## Cell-surface glycoproteins of human HFFF-TERT fibroblasts during a vaccinia virus WR infection time course, with and without MG132 [1-150 of 603]

Telomerase-immortalised human foreskin fibroblasts (HFFF-TERTs) were mock-treated or infected with vaccinia virus strain WR at a multiplicity of 5. Cells were sampled at 1.5, 6, 12 and 18 hours. Surface sialylated glycoproteins were oxidised with periodate, tagged with aminooxy-biotin, captured on streptavidin and quantified with isobaric tags. Vaccinia is a large DNA poxvirus that replicates in the cytoplasm and expresses early genes before DNA replication and late genes after it; the proteasome inhibitor MG132, added at 2 hours to one mock and one infected culture harvested at 18 hours, is known to impair vaccinia DNA replication and late gene expression.

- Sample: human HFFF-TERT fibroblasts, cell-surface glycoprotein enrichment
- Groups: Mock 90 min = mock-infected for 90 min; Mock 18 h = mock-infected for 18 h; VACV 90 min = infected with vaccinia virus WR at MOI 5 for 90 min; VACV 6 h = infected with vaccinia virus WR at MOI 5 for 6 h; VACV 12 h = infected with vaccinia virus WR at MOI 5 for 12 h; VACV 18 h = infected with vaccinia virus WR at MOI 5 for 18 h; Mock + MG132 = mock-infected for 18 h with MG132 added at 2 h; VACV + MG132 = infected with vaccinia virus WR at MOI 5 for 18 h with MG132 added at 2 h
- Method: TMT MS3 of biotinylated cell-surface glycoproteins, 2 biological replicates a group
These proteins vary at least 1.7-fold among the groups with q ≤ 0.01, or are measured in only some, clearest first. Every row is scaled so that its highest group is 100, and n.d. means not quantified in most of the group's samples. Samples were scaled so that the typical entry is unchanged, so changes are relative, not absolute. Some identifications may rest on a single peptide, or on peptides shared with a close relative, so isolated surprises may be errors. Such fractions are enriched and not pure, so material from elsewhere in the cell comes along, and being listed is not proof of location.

Gene name,Name,Organism,Mock 90 min,Mock 18 h,VACV 90 min,VACV 6 h,VACV 12 h,VACV 18 h,Mock + MG132,VACV + MG132
OPG185,Protein OPG185,Vaccinia virus,n.d.,n.d.,3,3,35,100,n.d.,14
OPG166,Protein OPG166,Vaccinia virus,n.d.,n.d.,2,1,49,100,n.d.,5
OPG040,Superinfection exclusion protein,Vaccinia virus,n.d.,n.d.,4,7,74,100,n.d.,26
OPG190,Protein OPG190,Vaccinia virus,n.d.,n.d.,4,4,31,100,n.d.,9
OPG049,Protein OPG049,Vaccinia virus,n.d.,n.d.,3,4,46,100,n.d.,12
OPG057,Envelope phospholipase OPG057,Vaccinia virus,n.d.,n.d.,5,6,34,100,n.d.,7
VACWR165,Protein A40,Vaccinia virus,n.d.,n.d.,5,29,90,79,n.d.,100
OPG193,Soluble interferon gamma receptor OPG193,Vaccinia virus,n.d.,n.d.,4,16,29,23,n.d.,100
OPG204,Soluble interferon alpha/beta receptor OPG204,Vaccinia virus,n.d.,n.d.,8,27,83,49,n.d.,100
OPG144,Virion membrane protein OPG144 precursor,Vaccinia virus,n.d.,n.d.,2,<1,16,100,n.d.,24
OPG164,Protein OPG164,Vaccinia virus,n.d.,n.d.,8,30,62,91,n.d.,100
OPG162,Protein OPG162,Vaccinia virus,n.d.,n.d.,3,3,33,100,n.d.,7
OPG138,25 kDa core protein OPG138,Vaccinia virus,n.d.,n.d.,5,12,62,100,n.d.,22
SDC2,Syndecan-2,Homo sapiens,10,11,18,64,97,86,14,100
TNFRSF10D,Tumor necrosis factor receptor superfamily member 10D,Homo sapiens,7,10,11,18,26,20,77,100
VACWR025,Complement control protein C3,Vaccinia virus,n.d.,n.d.,4,2,34,100,n.d.,10
MFAP3,Microfibril-associated glycoprotein 3,Homo sapiens,9,10,12,11,8,9,100,63
OPG125,Scaffold protein OPG125,Vaccinia virus,n.d.,n.d.,8,10,44,100,n.d.,16
FAM3C,Protein FAM3C,Homo sapiens,7,14,11,17,29,31,35,100
OPG099,Entry-fusion complex associated protein OPG095,Vaccinia virus,n.d.,n.d.,8,7,61,100,n.d.,21
TMEM87A,Transmembrane protein 87A,Homo sapiens,9,11,10,12,42,100,18,38
SDC4,Syndecan-4,Homo sapiens,9,11,14,25,26,21,20,100
OPG170,Protein OPG170,Vaccinia virus,n.d.,n.d.,8,100,86,63,n.d.,53
TSPAN31,Tetraspanin-31,Homo sapiens,11,13,11,13,47,100,30,40
OPG172,Protein A43,Vaccinia virus,n.d.,n.d.,6,6,54,100,n.d.,33
OPG019,Pro-Viral epidermal growth factor,Vaccinia virus,n.d.,n.d.,9,100,82,41,n.d.,84
IL13RA1,Interleukin-13 receptor subunit alpha-1,Homo sapiens,20,23,22,23,15,13,100,74
BPNT2,"Golgi-resident adenosine 3',5'-bisphosphate 3'-phosphatase",Homo sapiens,10,15,14,16,30,72,38,100
VACWR148,A-type inclusion protein A25,Vaccinia virus,n.d.,n.d.,11,11,31,100,n.d.,19
TMEM87B,Transmembrane protein 87B,Homo sapiens,11,12,11,12,48,100,18,36
ENPP2,Autotaxin,Homo sapiens,9,12,15,70,92,58,13,100
OPG110,Late transcription elongation factor OPG110,Vaccinia virus,n.d.,n.d.,10,19,38,44,n.d.,100
HSPA6,Heat shock 70 kDa protein 6,Homo sapiens,12,14,13,14,13,15,100,44
GPR107,Protein GPR107,Homo sapiens,9,10,10,9,43,100,35,45
TGOLN2,Trans-Golgi network integral membrane protein 2,Homo sapiens,11,15,12,17,46,100,29,48
CALU,Calumenin,Homo sapiens,10,16,11,23,46,49,38,100
TNFRSF10B,Tumor necrosis factor receptor superfamily member 10B,Homo sapiens,17,20,18,17,16,14,100,43
ITM2B,Integral membrane protein 2B,Homo sapiens,3,8,10,9,8,9,64,100
TMED1,Transmembrane emp24 domain-containing protein 1,Homo sapiens,10,16,10,26,47,46,24,100
OPG077,Telomere-binding protein OPG077,Vaccinia virus,n.d.,n.d.,8,12,57,100,n.d.,59
OPG161,Protein OPG161,Vaccinia virus,n.d.,n.d.,3,12,53,100,n.d.,27
ARHGEF18,Rho guanine nucleotide exchange factor 18,Homo sapiens,8,16,11,23,50,56,16,100
OPG174,3 beta-hydroxysteroid dehydrogenase/Delta 5-->4-isomerase,Vaccinia virus,n.d.,n.d.,9,51,100,100,n.d.,24
COLGALT1,Procollagen galactosyltransferase 1,Homo sapiens,8,24,15,38,55,42,19,100
OPG132,Virion morphogenesis protein OPG132,Vaccinia virus,n.d.,n.d.,10,15,71,100,n.d.,26
PCDHGC5,Protocadherin gamma-C5,Homo sapiens,99,100,92,73,40,25,23,15
OPG105,Cell surface-binding protein OPG105,Vaccinia virus,n.d.,n.d.,14,14,45,100,n.d.,17
SRRM1,Serine/arginine repetitive matrix protein 1,Homo sapiens,10,17,9,32,44,38,14,100
OPG146,Protein OPG146,Vaccinia virus,n.d.,n.d.,13,14,76,100,n.d.,21
TICAM2,TIR domain-containing adapter molecule 2,Homo sapiens,12,21,13,30,50,47,41,100
CALR,Calreticulin,Homo sapiens,15,22,14,32,66,67,24,100
OPG199,Serine proteinase inhibitor 2,Vaccinia virus,n.d.,n.d.,8,52,50,66,n.d.,100
SCARB2,Lysosome membrane protein 2,Homo sapiens,13,18,15,21,40,40,30,100
PRKCSH,Glucosidase 2 subunit beta,Homo sapiens,16,22,15,28,61,63,27,100
AXL,Tyrosine-protein kinase receptor UFO,Homo sapiens,95,100,94,65,38,19,20,14
RND3,Rho-related GTP-binding protein RhoE,Homo sapiens,21,21,23,19,17,16,100,42
IFNGR1,Interferon gamma receptor 1,Homo sapiens,21,25,25,26,24,18,100,87
CLN3,Battenin,Homo sapiens,14,17,17,21,48,100,36,79
OPG139,Virion membrane protein OPG139,Vaccinia virus,n.d.,n.d.,4,5,30,100,n.d.,14
TNFRSF12A,Tumor necrosis factor receptor superfamily member 12A,Homo sapiens,15,17,18,26,39,38,58,100
TNFRSF11B,Tumor necrosis factor receptor superfamily member 11B,Homo sapiens,98,100,96,71,27,22,17,19
GLG1,Golgi apparatus protein 1,Homo sapiens,18,22,21,23,82,100,37,89
NUCB2,Nucleobindin-2,Homo sapiens,14,26,15,32,52,53,32,100
SDF4,45 kDa calcium-binding protein,Homo sapiens,17,25,18,34,51,42,25,100
NECTIN1,Nectin-1,Homo sapiens,92,100,96,48,21,17,90,53
VASN,Vasorin,Homo sapiens,91,100,97,74,58,42,17,32
PLOD2,"Procollagen-lysine,2-oxoglutarate 5-dioxygenase 2",Homo sapiens,14,22,16,33,58,47,23,100
UGGT1,UDP-glucose:glycoprotein glucosyltransferase 1,Homo sapiens,20,26,19,33,58,74,26,100
GPR108,Protein GPR108,Homo sapiens,15,15,18,16,46,100,34,62
EPHB3,Ephrin type-B receptor 3,Homo sapiens,92,97,91,43,21,19,100,38
PCDHB11,Protocadherin beta-11,Homo sapiens,96,100,91,77,53,34,15,26
SLC35A5,UDP-sugar transporter protein SLC35A5,Homo sapiens,12,15,14,14,45,100,22,41
OPG075,Glutaredoxin-1,Vaccinia virus,n.d.,n.d.,7,8,51,100,n.d.,15
ERGIC3,Endoplasmic reticulum-Golgi intermediate compartment protein 3,Homo sapiens,14,22,14,30,48,46,36,100
EPHB2,Ephrin type-B receptor 2,Homo sapiens,93,100,92,55,28,20,90,48
FKBP10,Peptidyl-prolyl cis-trans isomerase FKBP10,Homo sapiens,18,24,18,38,62,46,24,100
IFNAR2,Interferon alpha/beta receptor 2,Homo sapiens,99,100,98,48,19,18,94,47
VACWR020,Protein C8,Vaccinia virus,n.d.,n.d.,6,6,80,100,n.d.,14
JAK1,Tyrosine-protein kinase JAK1,Homo sapiens,33,34,33,27,21,14,100,25
OPG079,Protein OPG079,Vaccinia virus,n.d.,n.d.,9,44,31,45,n.d.,100
HSPA1B,Heat shock 70 kDa protein 1B,Homo sapiens,17,17,16,19,17,23,100,30
FKBP9,Peptidyl-prolyl cis-trans isomerase FKBP9,Homo sapiens,17,20,14,34,66,46,22,100
CHST3,Carbohydrate sulfotransferase 3,Homo sapiens,17,20,23,18,33,54,63,100
PLOD1,"Procollagen-lysine,2-oxoglutarate 5-dioxygenase 1",Homo sapiens,18,24,19,30,58,64,23,100
EPHB4,Ephrin type-B receptor 4,Homo sapiens,97,100,95,63,35,26,73,21
P4HA1,Prolyl 4-hydroxylase subunit alpha-1,Homo sapiens,16,21,17,37,57,58,25,100
IKBIP,Inhibitor of nuclear factor kappa-B kinase-interacting protein,Homo sapiens,15,23,18,30,54,43,26,100
PCDHGA6,Protocadherin gamma-A6,Homo sapiens,97,100,92,65,44,33,23,22
HYOU1,Hypoxia up-regulated protein 1,Homo sapiens,18,27,15,50,80,56,25,100
MGAT1,"Alpha-1,3-mannosyl-glycoprotein 2-beta-N-acetylglucosaminyltransferase",Homo sapiens,24,27,27,26,51,85,85,100
MICB,MHC class I polypeptide-related sequence B,Homo sapiens,15,16,17,16,16,13,100,57
NPC1,NPC intracellular cholesterol transporter 1,Homo sapiens,19,24,21,27,48,46,34,100
TMEM165,Putative divalent cation/proton antiporter TMEM165,Homo sapiens,18,20,20,26,33,34,48,100
SCD,Stearoyl-CoA desaturase,Homo sapiens,42,35,52,35,26,13,100,29
PCDHGB5,Protocadherin gamma-B5,Homo sapiens,99,100,97,68,49,35,25,21
ERAP1,Endoplasmic reticulum aminopeptidase 1,Homo sapiens,29,28,25,38,64,66,31,100
CXCL16,C-X-C motif chemokine 16,Homo sapiens,86,100,88,59,36,24,32,19
PCDHGB4,Protocadherin gamma-B4,Homo sapiens,100,98,93,74,53,36,25,23
B4GALT4,"Beta-1,4-galactosyltransferase 4",Homo sapiens,20,26,27,25,37,60,61,100
RPN1,Dolichyl-diphosphooligosaccharide--protein glycosyltransferase subunit 1,Homo sapiens,20,26,21,39,63,59,27,100
PCDHGA10,Protocadherin gamma-A10,Homo sapiens,96,100,94,67,39,30,28,22
RABL6,Rab-like protein 6,Homo sapiens,22,29,24,39,63,100,31,96
TMEM181,Transmembrane protein 181,Homo sapiens,20,21,21,25,43,100,39,50
RNF149,E3 ubiquitin-protein ligase RNF149,Homo sapiens,25,26,24,26,23,19,100,80
SSR1,Translocon-associated protein subunit alpha,Homo sapiens,13,21,15,28,61,39,23,100
SERPINH1,Serpin H1,Homo sapiens,17,21,16,47,62,40,31,100
ERP44,Endoplasmic reticulum resident protein 44,Homo sapiens,18,24,17,39,58,64,29,100
GLUD1,"Glutamate dehydrogenase 1, mitochondrial",Homo sapiens,21,28,23,38,61,59,32,100
GGCX,Vitamin K-dependent gamma-carboxylase,Homo sapiens,16,18,16,27,56,40,29,100
PCDHGC3,Protocadherin gamma-C3,Homo sapiens,100,100,98,73,49,38,33,27
OPG074,Protein OPG074,Vaccinia virus,n.d.,n.d.,19,72,100,78,n.d.,58
HSP90B1,Endoplasmin,Homo sapiens,28,35,25,40,59,59,38,100
PCDHB8,Protocadherin beta-8,Homo sapiens,96,100,88,69,50,42,22,29
PNISR,Arginine/serine-rich protein PNISR,Homo sapiens,10,20,18,34,39,39,23,100
GBA1,Lysosomal acid glucosylceramidase,Homo sapiens,21,28,19,42,58,46,36,100
EPHA2,Ephrin type-A receptor 2,Homo sapiens,91,100,95,70,39,29,86,27
GOLIM4,Golgi integral membrane protein 4,Homo sapiens,15,18,19,25,42,59,51,100
SEMA7A,Semaphorin-7A,Homo sapiens,53,61,100,38,35,24,19,19
TMEM9,Proton-transporting V-type ATPase complex assembly regulator TMEM9,Homo sapiens,20,24,23,22,40,51,100,73
RHOJ,Rho-related GTP-binding protein RhoJ,Homo sapiens,57,55,57,39,32,23,100,39
NOMO2,BOS complex subunit NOMO2,Homo sapiens,15,24,17,33,59,43,24,100
FGFR1,Fibroblast growth factor receptor 1,Homo sapiens,100,98,99,70,33,25,35,28
DNAJC3,DnaJ homolog subfamily C member 3,Homo sapiens,30,29,26,41,73,54,33,100
CD320,CD320 antigen,Homo sapiens,48,46,47,43,35,24,100,66
FAM234B,Protein FAM234B,Homo sapiens,25,28,28,36,65,100,49,55
PLD3,5'-3' exonuclease PLD3,Homo sapiens,22,22,24,29,26,22,59,100
ASPH,Aspartyl/asparaginyl beta-hydroxylase,Homo sapiens,18,27,19,29,69,57,27,100
RCN1,Reticulocalbin-1,Homo sapiens,25,30,27,41,61,65,37,100
LAMP2,Lysosome-associated membrane glycoprotein 2,Homo sapiens,25,31,28,37,55,93,44,100
P3H3,Prolyl 3-hydroxylase 3,Homo sapiens,18,31,20,34,73,48,26,100
TMED4,Transmembrane emp24 domain-containing protein 4,Homo sapiens,17,23,19,34,51,48,49,100
KIT,Mast/stem cell growth factor receptor Kit,Homo sapiens,100,98,99,49,27,23,41,26
ERBB4,Receptor tyrosine-protein kinase erbB-4,Homo sapiens,93,100,100,63,50,33,53,25
P3H2,Prolyl 3-hydroxylase 2,Homo sapiens,26,23,19,45,59,47,26,100
MESD,LRP chaperone MESD,Homo sapiens,19,24,19,46,55,80,27,100
DNAJB11,DnaJ homolog subfamily B member 11,Homo sapiens,21,29,18,38,75,55,31,100
IGF2R,Cation-independent mannose-6-phosphate receptor,Homo sapiens,28,28,29,26,51,100,39,50
SERINC1,Serine incorporator 1,Homo sapiens,23,26,32,24,31,37,68,100
CCDC47,PAT complex subunit CCDC47,Homo sapiens,26,33,27,42,70,64,32,100
PCYOX1,Prenylcysteine oxidase 1,Homo sapiens,21,30,21,41,74,54,35,100
NCEH1,Neutral cholesterol ester hydrolase 1,Homo sapiens,19,27,23,42,61,48,32,100
OPG062,Phosphoprotein OPG062,Vaccinia virus,n.d.,n.d.,24,21,60,100,n.d.,27
EGFR,Epidermal growth factor receptor,Homo sapiens,96,100,100,60,47,34,50,28
CRIM1,Cysteine-rich motor neuron 1 protein,Homo sapiens,98,90,100,88,54,28,37,35
POGLUT3,Protein O-glucosyltransferase 3,Homo sapiens,17,21,17,37,62,45,28,100
PLOD3,Multifunctional procollagen lysine hydroxylase and glycosyltransferase LH3,Homo sapiens,27,33,27,38,64,56,33,100
LAMP1,Lysosome-associated membrane glycoprotein 1,Homo sapiens,28,30,33,31,54,94,48,100
PIK3IP1,Phosphoinositide-3-kinase-interacting protein 1,Homo sapiens,83,100,67,64,40,23,39,29
GANAB,Neutral alpha-glucosidase AB,Homo sapiens,29,34,25,56,68,59,35,100
THBS1,Thrombospondin-1,Homo sapiens,81,100,64,51,38,35,24,24

Viral proteins were not detected in mock cells. Late virion proteins such as OPG144 and the 25 kDa core protein peak at 18 hours and are much lower with MG132, whereas secreted early immunomodulators like the soluble interferon-gamma and interferon-alpha/beta receptors are highest with MG132; among host proteins, the TRAIL decoy receptor TNFRSF10D rises with infection while IL10RB and IL13RA1 fall. Golgi-resident proteins such as TMEM87A, TMEM87B and TSPAN31 climb late in infection, which may reflect capture of intracellular glycoproteins as infected cells lose membrane integrity rather than true surface display.